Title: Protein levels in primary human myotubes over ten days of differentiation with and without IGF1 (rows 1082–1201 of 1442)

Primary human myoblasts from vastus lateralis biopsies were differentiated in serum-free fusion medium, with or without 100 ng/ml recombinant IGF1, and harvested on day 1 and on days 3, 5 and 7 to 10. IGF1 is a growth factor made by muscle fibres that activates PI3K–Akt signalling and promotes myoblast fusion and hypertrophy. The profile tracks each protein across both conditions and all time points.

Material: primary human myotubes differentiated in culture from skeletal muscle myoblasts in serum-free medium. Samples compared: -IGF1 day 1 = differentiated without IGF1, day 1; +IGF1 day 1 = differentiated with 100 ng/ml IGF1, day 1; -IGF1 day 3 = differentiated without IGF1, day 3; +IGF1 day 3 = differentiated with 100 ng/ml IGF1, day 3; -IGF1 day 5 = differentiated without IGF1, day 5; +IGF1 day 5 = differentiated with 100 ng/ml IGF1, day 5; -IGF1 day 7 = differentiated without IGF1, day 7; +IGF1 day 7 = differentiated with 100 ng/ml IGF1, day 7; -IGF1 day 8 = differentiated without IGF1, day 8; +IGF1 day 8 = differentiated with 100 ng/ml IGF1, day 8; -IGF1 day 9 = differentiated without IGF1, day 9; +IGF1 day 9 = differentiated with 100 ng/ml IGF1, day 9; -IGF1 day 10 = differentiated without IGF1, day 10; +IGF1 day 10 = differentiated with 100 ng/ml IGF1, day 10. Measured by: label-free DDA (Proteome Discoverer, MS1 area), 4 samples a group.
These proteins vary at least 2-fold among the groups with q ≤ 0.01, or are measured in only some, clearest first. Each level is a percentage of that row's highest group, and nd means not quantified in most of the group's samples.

gene	protein_id	description	-IGF1 day 1	+IGF1 day 1	-IGF1 day 3	+IGF1 day 3	-IGF1 day 5	+IGF1 day 5	-IGF1 day 7	+IGF1 day 7	-IGF1 day 8	+IGF1 day 8	-IGF1 day 9	+IGF1 day 9	-IGF1 day 10	+IGF1 day 10
SERPINB9	P50453	Serpin B9	47	65	58	100	71	81	66	71	51	63	57	64	40	50
RRAS2	P62070	Ras-related protein R-Ras2	91	77	87	69	76	54	90	46	76	48	100	47	100	54
DERL1	Q9BUN8	Derlin-1	56	53	41	60	68	76	71	92	85	95	76	100	82	88
SDF2	Q99470	Stromal cell-derived factor 2	66	72	64	52	33	81	72	79	67	96	72	100	71	88
EIF1	P41567	Eukaryotic translation initiation factor 1	26	43	37	43	34	77	61	77	55	100	58	79	44	75
TXLNA	P40222	Alpha-taxilin	74	100	63	82	57	64	52	61	49	53	54	56	57	62
UTP15	Q8TED0	U3 small nucleolar RNA-associated protein 15 homolog	75	59	84	100	81	35	68	20	76	22	67	33	25	22
PSIP1	O75475	PC4 and SFRS1-interacting protein	100	90	90	62	73	59	77	45	66	68	76	62	75	58
RPS27	P42677	Small ribosomal subunit protein eS27	62	69	38	100	76	85	61	72	40	47	39	76	36	41
DPP7	Q9UHL4	Dipeptidyl peptidase 2	70	45	86	47	76	49	72	44	68	47	76	73	100	69
FUCA1	P04066	Tissue alpha-L-fucosidase	96	71	100	54	81	44	67	41	64	48	69	48	73	47
RNF31	Q96EP0	E3 ubiquitin-protein ligase RNF31	89	72	41	100	96	80	87	86	81	68	93	84	93	74
PUS7	Q96PZ0	Pseudouridylate synthase 7 homolog	96	100	72	100	77	69	70	50	63	61	71	39	69	46
STEAP3	Q658P3	Metalloreductase STEAP3	86	100	71	84	55	51	36	42	31	36	34	47	30	34
XPO6	Q96QU8	Exportin-6	94	97	100	78	70	62	64	47	69	57	63	52	66	49
GALT	P07902	Galactose-1-phosphate uridylyltransferase	93	100	82	65	72	42	57	33	59	34	64	36	64	47
CCDC50	Q8IVM0	Coiled-coil domain-containing protein 50	89	92	66	38	33	71	55	61	63	79	66	98	69	100
SUMO3	P55854	Small ubiquitin-related modifier 3	100	91	97	78	80	64	73	52	72	39	76	55	60	29
MOB4	Q9Y3A3	MOB-like protein phocein	54	49	62	71	76	86	88	98	98	100	86	99	90	98
SPRY2	O43597	Protein sprouty homolog 2	45	55	54	85	80	98	79	100	82	95	89	97	84	87
TNFAIP8	O95379	Tumor necrosis factor alpha-induced protein 8	71	51	62	46	50	68	32	84	30	93	38	90	50	100
AP1B1	Q10567	AP-1 complex subunit beta-1	62	49	88	52	50	37	44	33	100	44	45	37	93	39
HSPA12A	O43301	Heat shock 70 kDa protein 12A	59	44	61	43	60	51	65	68	80	92	82	93	100	97
SCAF4	O95104	SR-related and CTD-associated factor 4	92	87	98	85	100	73	61	52	70	52	75	43	73	41
AACS	Q86V21	Acetoacetyl-CoA synthetase	56	43	33	57	57	66	57	100	72	60	96	45	73	41
CBFB	Q13951	Core-binding factor subunit beta	80	100	67	55	36	74	50	52	44	62	35	50	27	36
FLOT2	Q14254	Flotillin-2	61	47	69	42	62	46	83	55	100	60	78	46	96	64
RFT1	Q96AA3	Man(5)GlcNAc(2)-PP-dolichol translocation protein RFT1	100	86	77	70	57	52	42	46	37	40	45	25	53	43
NMNAT1	Q9HAN9	Nicotinamide/nicotinic acid mononucleotide adenylyltransferase 1	60	71	100	69	64	78	50	52	69	42	54	26	65	46
NUP88	Q99567	Nuclear pore complex protein Nup88	90	84	100	84	93	65	80	62	80	64	87	53	92	39
DCTN5	Q9BTE1	Dynactin subunit 5	47	59	37	49	42	59	36	76	43	100	42	68	38	68
OTUD4	Q01804	OTU domain-containing protein 4	49	49	55	60	55	71	84	75	93	88	72	90	100	94
TNC	P24821	Tenascin	79	67	100	60	70	48	51	51	74	54	71	48	100	73
PHGDH	O43175	D-3-phosphoglycerate dehydrogenase	64	60	52	47	65	54	63	59	67	65	84	77	89	100
SEC61B	P60468	Protein transport protein Sec61 subunit beta	100	92	82	74	68	74	68	67	66	29	71	65	82	77
PNO1	Q9NRX1	RNA-binding protein PNO1	58	69	78	100	53	60	52	20	80	35	54	33	56	33
HAT1	O14929	Histone acetyltransferase type B catalytic subunit	96	100	64	85	66	50	21	40	37	37	65	37	54	27
TJP2	Q9UDY2	Tight junction protein 2	69	90	62	100	77	86	88	66	71	71	42	55	59	46
DYRK1A	Q13627	Dual specificity tyrosine-phosphorylation-regulated kinase 1A	72	78	51	91	56	88	64	98	55	94	49	100	58	96
RAP1B	P61224	Ras-related protein Rap-1b	89	100	82	67	65	49	56	42	53	50	58	51	62	53
FAM20B	O75063	Glycosaminoglycan xylosylkinase	38	44	39	100	62	75	81	68	76	51	62	42	56	43
MTPAP	Q9NVV4	Poly(A) RNA polymerase, mitochondrial	81	72	77	74	100	88	49	47	29	68	39	69	43	39
NGFR	P08138	Tumor necrosis factor receptor superfamily member 16	57	44	85	80	87	73	88	56	100	51	87	40	77	42
ATP6V0A1	Q93050	V-type proton ATPase 116 kDa subunit a 1	47	27	44	55	62	84	78	93	90	100	76	99	61	100
UACA	Q9BZF9	Uveal autoantigen with coiled-coil domains and ankyrin repeats	57	53	63	46	65	60	84	67	95	70	100	67	81	61
NR3C1	P04150	Glucocorticoid receptor	99	91	83	57	100	50	61	53	50	39	80	60	84	64
SEC23B	Q15437	Protein transport protein Sec23B	59	72	54	100	63	82	55	67	52	65	48	65	48	63
MYDGF	Q969H8	Myeloid-derived growth factor	100	84	84	59	56	46	57	48	55	51	64	51	62	53
TRAF6	Q9Y4K3	TNF receptor-associated factor 6	43	48	53	57	64	80	75	85	95	100	85	85	72	88
PATL1	Q86TB9	Protein PAT1 homolog 1	29	28	20	46	27	59	26	72	37	48	28	62	28	100
S100A10	P60903	Protein S100-A10	98	78	100	70	84	58	82	51	77	48	85	49	85	63
PPM1F	P49593	Protein phosphatase 1F	50	63	60	75	89	87	92	100	89	96	88	94	82	88
TGM2	P21980	Protein-glutamine gamma-glutamyltransferase 2	100	90	84	68	65	65	60	48	49	46	66	47	65	46
FYTTD1	Q96QD9	UAP56-interacting factor	39	59	66	100	81	83	70	66	80	71	49	62	37	50
TACO1	Q9BSH4	Translational activator of cytochrome c oxidase 1	59	39	57	67	46	61	48	81	64	100	57	79	43	84
CD248	Q9HCU0	Endosialin	100	98	88	54	62	34	42	39	42	36	52	41	72	49
MRPL27	Q9P0M9	Large ribosomal subunit protein bL27m	52	51	62	69	100	67	60	75	53	90	48	69	53	67
TSPAN14	Q8NG11	Tetraspanin-14	63	61	85	59	67	50	70	49	83	50	69	52	100	48
ZC3H4	Q9UPT8	Zinc finger CCCH domain-containing protein 4	96	86	100	58	80	57	59	45	58	52	61	44	65	55
PRORP	O15091	Mitochondrial ribonuclease P catalytic subunit	45	54	43	91	71	100	75	99	45	91	58	88	49	55
GTF2I	P78347	General transcription factor II-I	77	100	76	83	70	62	61	58	63	52	60	57	64	47
NIFK	Q9BYG3	MKI67 FHA domain-interacting nucleolar phosphoprotein	50	65	73	96	96	85	89	80	100	83	87	77	79	79
RAD23B	P54727	UV excision repair protein RAD23 homolog B	57	50	60	49	63	85	95	82	85	100	92	100	75	92
COMMD9	Q9P000	COMM domain-containing protein 9	69	38	75	44	79	42	78	46	65	46	77	58	100	55
AKAP1	Q92667	A-kinase anchor protein 1, mitochondrial	38	44	61	65	76	79	73	100	74	94	69	98	40	80
COL5A2	P05997	Collagen alpha-2(V) chain	56	49	64	55	73	70	84	81	88	87	88	91	100	92
CAB39	Q9Y376	Calcium-binding protein 39	56	50	48	51	55	61	68	71	57	100	58	81	55	77
ADO	Q96SZ5	2-aminoethanethiol dioxygenase	79	78	46	60	68	81	73	98	78	96	86	100	69	100
ACP2	P11117	Lysosomal acid phosphatase	88	80	100	73	78	63	53	56	47	62	57	64	58	76
HEBP1	Q9NRV9	Heme-binding protein 1	73	66	67	48	56	66	76	84	89	82	95	88	100	84
MYO1D	O94832	Unconventional myosin-Id	74	63	100	59	90	53	76	51	75	48	82	45	81	53
CNPY3	Q9BT09	Protein canopy homolog 3	100	87	82	68	70	60	58	43	57	46	66	47	72	51
LZTFL1	Q9NQ48	Leucine zipper transcription factor-like protein 1	94	96	100	79	84	56	66	53	67	52	65	48	84	58
AZGP1	P25311	Zinc-alpha-2-glycoprotein	17	57	32	29	33	33	65	61	62	46	100	19	40	39
ATP5F1EP2	Q5VTU8	ATP synthase subunit epsilon-like protein, mitochondrial	55	50	53	57	61	80	68	85	75	100	74	91	64	91
UQCRB	P14927	Cytochrome b-c1 complex subunit 7	59	57	72	47	76	71	83	83	81	98	90	100	74	89
BCAM	P50895	Basal cell adhesion molecule	40	38	72	93	83	85	93	74	100	70	64	49	81	40
PTX3	P26022	Pentraxin-related protein PTX3	59	24	41	21	34	31	70	34	57	17	54	23	100	36
UBE4B	O95155	Ubiquitin conjugation factor E4 B	29	41	33	57	49	63	60	68	50	71	64	76	50	100
LRRFIP2	Q9Y608	Leucine-rich repeat flightless-interacting protein 2	100	86	92	64	55	56	55	55	50	46	54	43	49	46
MGLL	Q99685	Monoglyceride lipase	100	95	87	82	68	73	60	71	60	59	59	52	61	50
THBD	P07204	Thrombomodulin	78	100	54	46	41	46	37	39	41	26	27	43	44	46
MYEF2	Q9P2K5	Myelin expression factor 2	64	42	63	49	79	77	85	67	84	51	100	46	91	47
CTR9	Q6PD62	RNA polymerase-associated protein CTR9 homolog	75	77	68	100	73	85	38	23	97	68	35	53	56	47
ICAM1	P05362	Intercellular adhesion molecule 1	100	77	76	41	51	34	31	46	35	51	36	72	43	66
SH3D19	Q5HYK7	SH3 domain-containing protein 19	98	84	100	73	74	51	67	47	60	45	67	47	84	51
BAG1	Q99933	BAG family molecular chaperone regulator 1	61	47	73	46	44	28	70	30	95	77	58	41	100	75
FKBP11	Q9NYL4	Peptidyl-prolyl cis-trans isomerase FKBP11	100	79	73	63	57	53	46	56	44	44	61	52	70	60
TAP2	Q03519	Antigen peptide transporter 2	74	83	72	100	68	87	59	75	52	70	54	73	48	74
COQ8A	Q8NI60	Atypical kinase COQ8A, mitochondrial	66	52	49	45	56	67	48	75	44	100	35	86	38	95
RHOT1	Q8IXI2	Mitochondrial Rho GTPase 1	85	72	100	46	61	41	60	49	63	47	57	36	58	48
TSR1	Q2NL82	Pre-rRNA-processing protein TSR1 homolog	69	81	56	100	65	69	51	46	56	42	50	40	65	47
BPNT2	Q9NX62	Golgi-resident adenosine 3',5'-bisphosphate 3'-phosphatase	56	62	47	84	71	96	88	100	80	70	75	80	82	65
ASAP3	Q8TDY4	Arf-GAP with SH3 domain, ANK repeat and PH domain-containing protein 3	24	30	45	59	52	79	95	58	100	78	88	76	58	68
PPP3R1	P63098	Calcineurin subunit B type 1	51	64	50	53	44	67	57	75	51	100	67	81	53	79
CDH11	P55287	Cadherin-11	100	93	86	68	77	55	76	64	65	45	84	56	84	48
TCP11L1	Q9NUJ3	T-complex protein 11-like protein 1	100	95	56	51	51	43	52	31	44	38	46	35	40	38
TBC1D23	Q9NUY8	TBC1 domain family member 23	68	100	49	93	58	61	60	60	67	65	43	55	36	49
PPM1B	O75688	Protein phosphatase 1B	47	47	51	67	52	84	71	98	77	94	78	93	54	100
CACNA1S	Q13698	Voltage-dependent L-type calcium channel subunit alpha-1S	43	39	49	47	27	77	48	100	85	100	31	80	34	51
RABGGTB	P53611	Geranylgeranyl transferase type-2 subunit beta	43	62	32	60	50	67	35	99	76	90	83	94	70	100
RPS12	P25398	Small ribosomal subunit protein eS12	50	57	53	54	47	86	63	87	63	100	54	83	42	76
GCLC	P48506	Glutamate--cysteine ligase catalytic subunit	48	46	47	73	53	45	74	85	54	55	58	78	78	100
TIMM17B	O60830	Mitochondrial import inner membrane translocase subunit Tim17-B	77	44	68	49	96	74	100	45	81	45	95	55	95	51
XPC	Q01831	DNA repair protein complementing XP-C cells	100	85	81	47	80	61	66	31	77	50	93	59	65	44
MAPRE2	Q15555	Microtubule-associated protein RP/EB family member 2	75	88	76	86	80	52	32	84	31	50	41	87	42	100
SLC8A1	P32418	Sodium/calcium exchanger 1	100	81	90	68	77	62	71	64	94	58	67	50	72	49
ILKAP	Q9H0C8	Integrin-linked kinase-associated serine/threonine phosphatase 2C	60	64	55	67	65	84	66	97	60	100	59	93	43	81
WRNIP1	Q96S55	ATPase WRNIP1	82	83	93	77	100	64	85	50	77	52	68	34	84	38
RIN1	Q13671	Ras and Rab interactor 1	59	82	72	84	79	84	78	51	42	44	100	86	55	41
NEFM	P07197	Neurofilament medium polypeptide	100	86	75	56	58	47	50	52	44	57	44	64	43	53
NELFA	Q9H3P2	Negative elongation factor A	100	79	73	55	70	47	54	41	51	37	47	37	57	37
CRABP2	P29373	Cellular retinoic acid-binding protein 2	69	100	68	73	42	42	32	45	33	41	43	47	39	68
UCHL1	P09936	Ubiquitin carboxyl-terminal hydrolase isozyme L1	64	58	58	49	50	73	62	84	60	93	68	97	58	100
PFDN6	O15212	Prefoldin subunit 6	48	54	43	67	44	83	65	100	72	97	65	84	55	80
HABP4	Q5JVS0	Intracellular hyaluronan-binding protein 4	41	76	59	78	55	92	74	92	86	100	55	91	57	88
TMT1B	Q6UX53	Thiol S-methyltransferase TMT1B	53	54	71	58	72	33	75	49	70	57	74	95	77	100
DCTN6	O00399	Dynactin subunit 6	55	71	53	51	51	78	61	83	55	92	60	100	37	86
SLC12A2	P55011	Solute carrier family 12 member 2	65	49	91	69	93	77	100	87	90	85	89	83	97	82
SEPTIN7	Q16181	Septin-7	48	39	74	41	39	25	42	24	71	42	43	31	100	42